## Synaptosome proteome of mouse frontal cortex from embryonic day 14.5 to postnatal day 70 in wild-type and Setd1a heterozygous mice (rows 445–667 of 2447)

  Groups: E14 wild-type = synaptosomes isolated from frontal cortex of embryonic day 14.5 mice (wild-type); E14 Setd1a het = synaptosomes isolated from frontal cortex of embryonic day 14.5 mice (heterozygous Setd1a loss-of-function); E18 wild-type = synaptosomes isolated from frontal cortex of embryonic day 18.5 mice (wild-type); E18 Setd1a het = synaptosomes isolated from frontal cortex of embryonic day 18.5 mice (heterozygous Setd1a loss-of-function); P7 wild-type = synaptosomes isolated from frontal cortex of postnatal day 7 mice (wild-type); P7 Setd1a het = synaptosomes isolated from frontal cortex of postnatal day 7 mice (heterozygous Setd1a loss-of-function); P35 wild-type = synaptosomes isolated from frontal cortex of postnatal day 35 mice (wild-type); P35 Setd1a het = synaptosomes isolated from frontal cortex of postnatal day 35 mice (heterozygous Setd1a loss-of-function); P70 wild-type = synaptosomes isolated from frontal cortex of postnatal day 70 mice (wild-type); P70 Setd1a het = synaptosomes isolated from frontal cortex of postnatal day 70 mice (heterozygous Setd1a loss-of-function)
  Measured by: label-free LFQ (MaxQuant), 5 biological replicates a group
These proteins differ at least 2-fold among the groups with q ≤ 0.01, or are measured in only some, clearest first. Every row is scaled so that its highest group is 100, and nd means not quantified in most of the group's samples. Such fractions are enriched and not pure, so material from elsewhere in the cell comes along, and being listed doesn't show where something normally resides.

Gene	Name	E14 wild-type	E14 Setd1a het	E18 wild-type	E18 Setd1a het	P7 wild-type	P7 Setd1a het	P35 wild-type	P35 Setd1a het	P70 wild-type	P70 Setd1a het
Gstm5	Glutathione S-transferase Mu 5	20	15	16	18	30	26	75	79	91	100
Chchd2	Coiled-coil-helix-coiled-coil-helix domain-containing protein 2	81	100	62	45	29	27	19	20	12	15
Unc13a	Protein unc-13 homolog A	nd	nd	11	13	30	28	100	83	97	91
Cst3	Cystatin-C	9	12	16	21	62	76	54	100	92	83
Rpl27a	Large ribosomal subunit protein uL15	100	88	62	58	32	37	13	13	12	11
Copg1	Coatomer subunit gamma-1	74	81	90	100	70	77	19	21	21	16
Rpl14	Large ribosomal subunit protein eL14	61	100	55	50	30	33	11	12	13	15
Cntn2	Contactin-2	78	100	63	46	10	12	18	19	23	21
Ago1	Protein argonaute-1	85	100	48	69	10	8	nd	nd	nd	nd
Pdia4	Protein disulfide-isomerase A4	89	100	61	59	30	30	18	18	18	18
Rpl24	Large ribosomal subunit protein eL24	100	93	64	58	29	30	16	16	16	14
Slc6a11	Sodium- and chloride-dependent GABA transporter 3	nd	nd	8	8	28	23	47	58	66	100
Cox6a1	Cytochrome c oxidase subunit 6A1, mitochondrial	nd	6	12	10	22	21	79	100	84	82
Rpl18a	Large ribosomal subunit protein eL20	100	94	64	61	32	29	17	18	16	15
Pak2	Serine/threonine-protein kinase PAK 2	100	90	78	89	49	56	20	15	16	15
Crym	Ketimine reductase mu-crystallin	8	4	8	6	34	32	70	65	95	100
Ldhb	L-lactate dehydrogenase B chain	21	19	19	23	17	18	80	81	94	100
Eif3a	Eukaryotic translation initiation factor 3 subunit A	93	100	58	57	39	37	17	16	17	15
Rogdi	Protein rogdi homolog	10	12	15	12	34	30	100	94	91	87
Stmn2	Stathmin-2	37	32	100	57	90	93	nd	8	6	5
Apool	MICOS complex subunit Mic27	100	99	64	38	8	9	11	12	18	20
Dhx30	ATP-dependent RNA helicase DHX30	96	100	70	67	20	33	12	15	9	16
Aldoa	Fructose-bisphosphate aldolase A	22	23	22	20	38	36	100	88	91	91
Agps	Alkyldihydroxyacetonephosphate synthase, peroxisomal	95	100	61	44	56	51	14	13	11	10
Rps26	Small ribosomal subunit protein eS26	87	100	70	60	53	52	13	12	11	11
Syn3	Synapsin-3	13	14	33	42	71	64	82	90	100	96
Gpi	Glucose-6-phosphate isomerase	22	22	18	24	35	30	93	87	91	100
Ap3m2	AP-3 complex subunit mu-2	15	13	18	23	45	46	79	100	98	83
Ndrg4	Protein NDRG4	8	10	21	26	100	87	46	56	55	57
Nptx1	Neuronal pentraxin-1	nd	nd	nd	nd	7	7	67	55	74	100
Nasp	Nuclear autoantigenic sperm protein	100	100	33	38	4	4	nd	nd	nd	nd
Rps3a	Small ribosomal subunit protein eS1	100	88	67	65	34	36	17	16	22	20
Slc32a1	Vesicular inhibitory amino acid transporter	7	nd	10	12	16	18	100	88	96	97
Cdkl5	Cyclin-dependent kinase-like 5	nd	nd	9	9	31	41	100	85	96	91
Cacna2d1	Voltage-dependent calcium channel subunit alpha-2/delta-1	18	20	36	30	46	47	99	100	92	88
Rgs7bp	Regulator of G-protein signaling 7-binding protein	nd	nd	5	nd	13	15	97	64	100	68
Hprt1	Hypoxanthine-guanine phosphoribosyltransferase	17	15	20	30	76	74	85	73	88	100
Ap2a2	AP-2 complex subunit alpha-2	21	21	27	25	45	49	83	85	100	99
Eif4a3	Eukaryotic initiation factor 4A-III	68	100	45	61	13	18	8	7	9	8
Ehd3	EH domain-containing protein 3	nd	nd	7	7	26	24	76	72	87	100
Calu	Calumenin	85	100	44	57	27	22	nd	nd	nd	9
Metap2	Methionine aminopeptidase 2	86	100	71	62	93	81	19	14	15	13
Tdrd3	Tudor domain-containing protein 3	100	96	54	53	15	17	6	6	7	8
Elp3	Elongator complex protein 3	100	82	69	88	62	50	15	14	14	14
Kars1	Lysine--tRNA ligase	100	89	65	66	43	43	20	23	22	19
Cntnap2	Contactin-associated protein-like 2	nd	nd	13	12	30	32	81	86	94	100
Rps5	Small ribosomal subunit protein uS7	100	69	31	64	31	24	8	6	9	10
Ap2b1	AP-2 complex subunit beta	21	22	24	28	43	45	85	89	100	100
Akap12	A-kinase anchor protein 12	31	57	66	100	80	82	15	11	9	12
Lyar	Cell growth-regulating nucleolar protein	49	100	19	31	6	6	4	4	4	nd
Elavl4	ELAV-like protein 4	89	100	66	66	39	36	13	16	19	18
Rps2	Small ribosomal subunit protein uS5	100	94	62	67	33	36	18	17	19	19
Rps12	Small ribosomal subunit protein eS12	100	97	71	79	38	45	16	14	15	18
Pdhb	Pyruvate dehydrogenase E1 component subunit beta, mitochondrial	20	21	25	21	32	34	85	89	98	100
Btbd8	BTB/POZ domain-containing protein 8	nd	18	16	14	58	49	85	82	100	79
Abhd16a	Phosphatidylserine lipase ABHD16A	19	17	22	17	28	33	81	100	100	95
Slc4a1	Band 3 anion transport protein	nd	1	5	3	4	4	41	19	100	64
Rpl7	Large ribosomal subunit protein uL30	80	100	60	59	27	29	16	16	18	15
Sucla2	Succinate--CoA ligase [ADP-forming] subunit beta, mitochondrial	18	21	22	18	22	23	71	79	90	100
Pmm1	Phosphomannomutase 1	10	10	16	16	59	100	76	73	73	59
Ahsg	Alpha-2-HS-glycoprotein	7	10	64	100	12	18	8	7	7	4
Rasgrp2	RAS guanyl-releasing protein 2	nd	nd	5	5	57	100	9	9	10	6
Nckap1	Nck-associated protein 1	11	10	18	20	42	42	79	85	91	100
Rtn1	Reticulon-1	18	17	38	45	52	58	94	92	95	100
Crmp1	Dihydropyrimidinase-related protein 1	9	9	30	34	100	99	29	32	22	21
Srsf3	Serine/arginine-rich splicing factor 3	78	100	74	58	29	31	7	nd	nd	nd
Idh3a	Isocitrate dehydrogenase [NAD] subunit alpha, mitochondrial	17	19	31	26	42	37	92	86	93	100
Plppr4	Phospholipid phosphatase-related protein type 4	7	nd	20	18	79	82	93	100	77	93
Paics	Bifunctional phosphoribosylaminoimidazole carboxylase/phosphoribosylaminoimidazole succinocarboxamide synthetase	98	100	61	60	52	48	21	19	22	23
Nes	Nestin	100	91	48	54	3	3	nd	nd	nd	nd
P4hb	Protein disulfide-isomerase	88	100	67	63	42	42	22	21	22	22
Ptn	Pleiotrophin	28	30	45	48	95	100	18	20	14	17
Rps25	Small ribosomal subunit protein eS25	96	100	55	69	29	32	14	16	17	20
Lancl2	LanC-like protein 2	23	20	28	31	49	50	84	79	89	100
Tollip	Toll-interacting protein	19	18	28	22	46	48	100	93	89	72
Rpl17	Large ribosomal subunit protein uL22	93	100	56	62	27	30	13	12	15	13
Glud1	Glutamate dehydrogenase 1, mitochondrial	19	19	26	22	49	49	89	94	100	94
Sae1	SUMO-activating enzyme subunit 1	90	90	86	100	26	15	11	11	13	10
Adam23	Disintegrin and metalloproteinase domain-containing protein 23	nd	nd	nd	nd	12	13	80	78	100	97
Tom1l2	TOM1-like protein 2	14	13	21	18	46	47	86	92	100	94
Eef1a1	Elongation factor 1-alpha 1	97	100	80	84	73	60	20	19	21	22
Mpp3	MAGUK p55 subfamily member 3	12	13	18	16	16	23	48	50	100	98
Cd81	CD81 antigen	10	9	13	11	16	17	61	73	82	100
Rapgef2	Rap guanine nucleotide exchange factor 2	19	18	30	28	31	33	95	90	100	96
Srsf2	Serine/arginine-rich splicing factor 2	80	70	59	100	23	20	11	9	8	7
Prkce	Protein kinase C epsilon type	18	17	41	44	86	91	94	96	97	100
Sfpq	Splicing factor, proline- and glutamine-rich	83	100	80	91	27	27	16	16	11	11
Cracdl	Capping protein inhibiting regulator of actin like	nd	nd	nd	nd	10	10	100	94	97	100
Rrm1	Ribonucleoside-diphosphate reductase large subunit	100	90	15	22	5	4	nd	nd	nd	nd
Gart	Trifunctional purine biosynthetic protein adenosine-3	100	90	62	66	59	53	22	18	24	20
Iars1	Isoleucine--tRNA ligase, cytoplasmic	100	99	65	73	50	49	21	23	19	23
Fau	Ubiquitin-like FUBI-ribosomal protein eS30 fusion protein	100	85	57	60	22	26	nd	9	nd	8
Tcp1	T-complex protein 1 subunit alpha	93	100	83	80	59	63	25	23	25	25
Jpt1	Jupiter microtubule associated homolog 1	69	57	84	100	48	41	11	11	9	10
Idh2	Isocitrate dehydrogenase [NADP], mitochondrial	93	100	66	62	17	18	20	21	24	25
Golga2	Golgin subfamily A member 2	91	100	98	66	44	44	14	11	16	15
Idh3g	Isocitrate dehydrogenase [NAD] subunit gamma 1, mitochondrial	18	20	25	19	27	29	80	74	84	100
Uba2	SUMO-activating enzyme subunit 2	97	100	70	93	12	11	10	15	16	10
Atxn10	Ataxin-10	100	90	88	95	87	71	23	21	19	20
Arhgap32	Rho GTPase-activating protein 32	15	16	18	16	38	30	100	88	88	73
Pgap1	GPI inositol-deacylase	93	100	78	51	64	48	19	16	14	13
Got2	Aspartate aminotransferase, mitochondrial	26	24	26	21	26	27	77	81	96	100
Wasf3	Actin-binding protein WASF3	nd	nd	5	nd	15	11	66	98	98	100
Cycs	Cytochrome c, somatic	17	14	14	13	39	40	82	88	79	100
Acot9	Acyl-coenzyme A thioesterase 9, mitochondrial	11	14	35	35	55	70	89	100	90	94
Nans	N-acetylneuraminate-9-phosphate synthase	64	59	67	100	63	67	17	15	16	18
Cct4	T-complex protein 1 subunit delta	100	95	82	77	62	60	25	24	26	26
Slc25a23	Mitochondrial adenyl nucleotide antiporter SLC25A23	13	13	21	16	24	27	92	95	100	80
Opcml	Opioid binding protein/cell adhesion molecule-like	nd	nd	20	16	57	53	100	94	90	88
Purb	Transcriptional regulator protein Pur-beta	15	21	16	21	90	62	100	93	70	75
Nmral1	NmrA-like family domain-containing protein 1	100	80	65	79	28	22	12	nd	10	11
Fbxo2	F-box only protein 2	nd	nd	nd	nd	5	6	77	81	100	73
Cct6a	T-complex protein 1 subunit zeta	100	93	78	73	66	65	24	24	26	24
Ogdhl	2-oxoglutarate dehydrogenase-like, mitochondrial	21	22	24	21	22	17	69	77	89	100
Txnrd1	Thioredoxin reductase 1, cytoplasmic	81	80	80	100	53	54	19	17	18	17
Slc30a3	Probable proton-coupled zinc antiporter SLC30A3	nd	nd	nd	nd	8	7	74	70	100	95
Eif3b	Eukaryotic translation initiation factor 3 subunit B	93	100	59	65	41	41	19	20	20	20
Mapre1	Microtubule-associated protein RP/EB family member 1	57	52	64	77	84	100	32	33	22	26
Pabpc4	Polyadenylate-binding protein	98	100	56	79	29	33	14	13	16	14
Rcc2	Protein RCC2	100	72	57	51	7	8	nd	nd	nd	6
Kctd16	BTB/POZ domain-containing protein KCTD16	nd	nd	nd	nd	10	12	94	93	100	67
Aldh1l2	Mitochondrial 10-formyltetrahydrofolate dehydrogenase	32	41	100	88	36	36	10	14	nd	8
Fabp5	Fatty acid-binding protein 5	49	37	63	74	86	100	20	21	17	23
Atl1	Atlastin-1	19	19	24	26	46	53	80	90	100	97
Npm1	Nucleophosmin	100	83	89	76	25	25	10	11	16	14
Ttll12	Tubulin--tyrosine ligase-like protein 12	88	91	89	100	80	76	21	26	19	24
Abcf2	ATP-binding cassette sub-family F member 2	95	100	42	43	12	11	9	12	13	12
Frmd4a	FERM domain-containing protein 4A	18	12	30	35	73	100	12	10	9	9
Cnksr2	Connector enhancer of kinase suppressor of ras 2	13	13	15	15	51	54	93	100	91	85
Cbx3	Chromobox protein homolog 3	96	84	64	100	30	26	11	11	10	7
Pld3	5'-3' exonuclease PLD3	21	21	31	29	66	63	90	91	100	88
Wasf1	Actin-binding protein WASF1	25	21	37	46	71	73	100	92	87	100
Hepacam	Hepatic and glial cell adhesion molecule	nd	nd	10	14	36	28	89	85	100	98
Pitpna	Phosphatidylinositol transfer protein alpha isoform	18	18	21	26	55	59	80	77	95	100
Ubap2	Ubiquitin-associated protein 2	100	87	42	39	13	12	nd	nd	nd	nd
Fasn	Fatty acid synthase	62	57	65	79	97	100	26	25	27	26
Gphn	Gephyrin	21	24	37	38	62	62	81	90	100	96
Wdr13	WD repeat-containing protein 13	22	15	46	33	76	86	90	82	88	100
Eif3c	Eukaryotic translation initiation factor 3 subunit C	91	100	54	62	37	39	14	18	17	18
Armc10	Armadillo repeat-containing protein 10	100	100	86	64	29	34	22	21	17	19
Znf207	BUB3-interacting and GLEBS motif-containing protein ZNF207	79	100	54	54	16	17	nd	7	nd	nd
Api5	Apoptosis inhibitor 5	79	86	68	100	23	21	16	18	18	14
Apex1	DNA repair nuclease/redox regulator APEX1	89	82	90	100	37	42	12	19	15	18
Cat	Catalase	76	100	62	60	75	77	22	20	19	19
Gsta4	Glutathione S-transferase A4	19	16	13	15	19	13	72	83	89	100
Gpd2	Glycerol-3-phosphate dehydrogenase, mitochondrial	20	22	26	22	44	49	98	100	93	99
Ndrg1	Protein NDRG1	14	21	54	65	86	100	32	52	57	66
Hnrnph1	Heterogeneous nuclear ribonucleoprotein H	63	91	100	87	47	60	12	8	8	7
Farsb	Phenylalanine--tRNA ligase beta subunit	88	100	78	87	39	37	24	26	22	22
Cct2	T-complex protein 1 subunit beta	100	96	84	78	63	59	27	26	30	30
Gas7	Growth arrest-specific protein 7	12	nd	22	23	78	88	94	99	91	100
Snrpb/Snrpn	Small nuclear ribonucleoprotein-associated protein B	100	63	49	79	14	9	nd	nd	nd	6
Ctps1	CTP synthase 1	100	93	55	65	66	66	19	18	17	12
Cct8	T-complex protein 1 subunit theta	100	97	78	81	57	59	26	27	29	29
Mapre2	Microtubule-associated protein RP/EB family member 2	17	14	35	36	88	100	44	40	37	43
Sipa1l1	Signal-induced proliferation-associated 1-like protein 1	nd	nd	11	28	22	22	82	82	93	100
Sgpl1	Sphingosine-1-phosphate lyase 1	100	88	54	36	30	37	15	11	16	12
Serbp1	SERPINE1 mRNA-binding protein 1	94	100	54	84	38	38	13	12	16	13
Cplx2	Complexin-2	nd	4	3	6	18	15	83	76	67	100
Cct5	T-complex protein 1 subunit epsilon	100	97	86	83	61	67	28	26	31	29
Clpx	ATP-dependent clpX-like chaperone, mitochondrial	100	98	61	27	16	20	10	19	16	9
Phyhip	Phytanoyl-CoA hydroxylase-interacting protein	nd	nd	nd	nd	20	18	92	84	100	96
Bpnt1	3'(2'),5'-bisphosphate nucleotidase 1	22	20	23	34	54	69	82	85	100	98
Omg	Oligodendrocyte-myelin glycoprotein	nd	nd	nd	nd	4	6	69	100	66	92
D430041D05Rik	RIKEN cDNA D430041D05 gene	nd	9	22	18	25	32	92	100	95	93
Pspc1	Paraspeckle component 1	52	76	93	100	48	53	15	14	10	10
Slc17a6	Vesicular glutamate transporter 2	nd	nd	16	18	49	42	97	100	89	91
Aldh18a1	Delta-1-pyrroline-5-carboxylate synthase	92	100	55	40	26	26	20	24	20	22
Mark2	Serine/threonine-protein kinase MARK2	23	21	21	19	55	50	91	97	100	99
Ddx39b	Spliceosome RNA helicase Ddx39b	71	91	74	100	44	34	24	18	14	14
Mthfd1	C-1-tetrahydrofolate synthase, cytoplasmic	87	100	57	57	26	25	23	23	22	21
Ncstn	Nicastrin	88	100	70	77	30	21	18	14	nd	17
Scn2b	Sodium channel regulatory subunit beta-2	nd	nd	nd	nd	5	nd	100	73	100	66
Rhog	Rho-related GTP-binding protein RhoG	55	62	47	35	23	18	90	83	100	98
Upf1	Regulator of nonsense transcripts 1	89	100	61	66	36	34	23	23	25	24
Eif3i	Eukaryotic translation initiation factor 3 subunit I	92	100	48	66	38	46	15	14	13	13
H1f10	H1 histone family, member X	86	100	77	62	3	3	nd	nd	nd	nd
Atp5f1d	ATP synthase F(1) complex subunit delta, mitochondrial	9	12	8	12	15	9	80	100	77	98
Farsa	Phenylalanine--tRNA ligase alpha subunit	95	100	87	89	48	45	26	26	24	22
Rpl3	Large ribosomal subunit protein uL3	90	100	63	69	38	40	17	18	21	20
Naa15	N-alpha-acetyltransferase 15, NatA auxiliary subunit	100	87	62	62	38	32	14	11	17	14
Smc2	Structural maintenance of chromosomes protein 2	95	100	19	25	nd	4	nd	nd	nd	nd
Bax	Apoptosis regulator BAX	94	100	85	97	47	51	13	15	14	13
Eif2s1	Eukaryotic translation initiation factor 2 subunit 1	100	95	66	70	61	65	25	30	27	26
Ephb2	Ephrin type-B receptor 2	100	96	60	57	52	48	18	23	17	14
Dnajc7	DnaJ homolog subfamily C member 7	94	100	45	53	26	27	24	15	17	12
Atxn2l	Ataxin-2-like protein	100	94	67	83	39	40	16	15	15	14
Snrpd1	Small nuclear ribonucleoprotein Sm D1	86	100	57	81	28	16	8	9	nd	9
Qars1	Glutamine--tRNA ligase	100	85	48	47	54	45	16	18	19	15
Nefm	Neurofilament medium polypeptide	10	10	30	22	20	18	79	96	100	93
Mcu	Calcium uniporter protein, mitochondrial	19	18	25	25	55	57	92	97	82	100
Rap1gap2	Rap1 GTPase-activating protein 2	nd	nd	11	15	42	31	92	93	100	92
Tubb5	Tubulin beta-5 chain	53	54	84	76	100	83	25	22	25	28
Fbxo41	F-box only protein 41	14	12	42	36	76	71	74	69	70	100
Slc25a11	Mitochondrial 2-oxoglutarate/malate carrier protein	34	29	30	20	24	21	86	85	100	100
Septin6	Septin-6	25	23	42	38	36	38	75	74	98	100
Copa	Coatomer subunit alpha	100	99	92	81	69	68	26	34	28	26
Tst	Thiosulfate sulfurtransferase	16	16	28	20	53	49	99	94	100	82
Manf	Mesencephalic astrocyte-derived neurotrophic factor	99	100	84	82	62	70	31	19	25	21
Lsm14a	Protein LSM14 homolog A	87	100	26	29	12	11	8	9	nd	7
Ppp3cb	Serine/threonine-protein phosphatase 2B catalytic subunit beta isoform	21	22	39	46	87	100	76	70	70	80
Ctnnd1	Catenin delta-1	84	100	78	69	42	39	29	29	26	25
Neo1	Neogenin	46	42	82	63	95	100	18	18	14	14
Atcay	Caytaxin	18	18	21	31	57	56	97	92	99	100
Slc7a8	Large neutral amino acids transporter small subunit 2	nd	10	28	18	77	67	100	93	74	67
Nufip2	FMR1-interacting protein NUFIP2	100	88	67	74	53	47	15	14	15	13
Ppm1h	Protein phosphatase 1H	nd	nd	12	10	41	52	91	70	100	96
Cnpy2	Protein canopy homolog 2	99	100	96	78	41	31	18	13	23	23
Fahd2a	Oxaloacetate tautomerase Fahd2a, mitochondrial	27	30	27	26	19	16	73	96	93	100
Cct3	T-complex protein 1 subunit gamma	92	100	86	85	65	68	28	29	31	30
Rpl30	Large ribosomal subunit protein eL30	100	95	56	68	42	42	17	17	19	16
Copb2	Coatomer subunit beta'	100	86	83	74	60	62	24	21	16	17
Igsf21	Immunoglobulin superfamily member 21	17	19	45	38	70	78	89	100	67	79
Pkp4	Plakophilin-4	19	18	17	18	50	54	94	100	79	91
Twf2	Twinfilin-2	22	17	19	21	33	35	81	98	100	96
Cox4i1	Cytochrome c oxidase subunit 4 isoform 1, mitochondrial	26	28	27	20	28	30	81	89	100	93
Grk2	Beta-adrenergic receptor kinase 1	12	14	27	45	100	97	33	43	34	34
Eif4g1	Eukaryotic translation initiation factor 4 gamma 1	96	100	64	68	54	48	25	25	25	20
Tbc1d24	TBC1 domain family member 24	10	12	25	31	93	68	100	83	99	97
Nrxn2	Neurexin-2	13	12	38	43	95	100	34	41	29	34
Stmn1	Stathmin	65	85	98	100	52	53	17	20	14	15
Dlgap3	Disks large-associated protein 3	nd	nd	nd	nd	9	10	88	100	97	77
Zc2hc1a	Zinc finger C2HC domain-containing protein 1A	22	16	56	55	94	100	38	41	35	37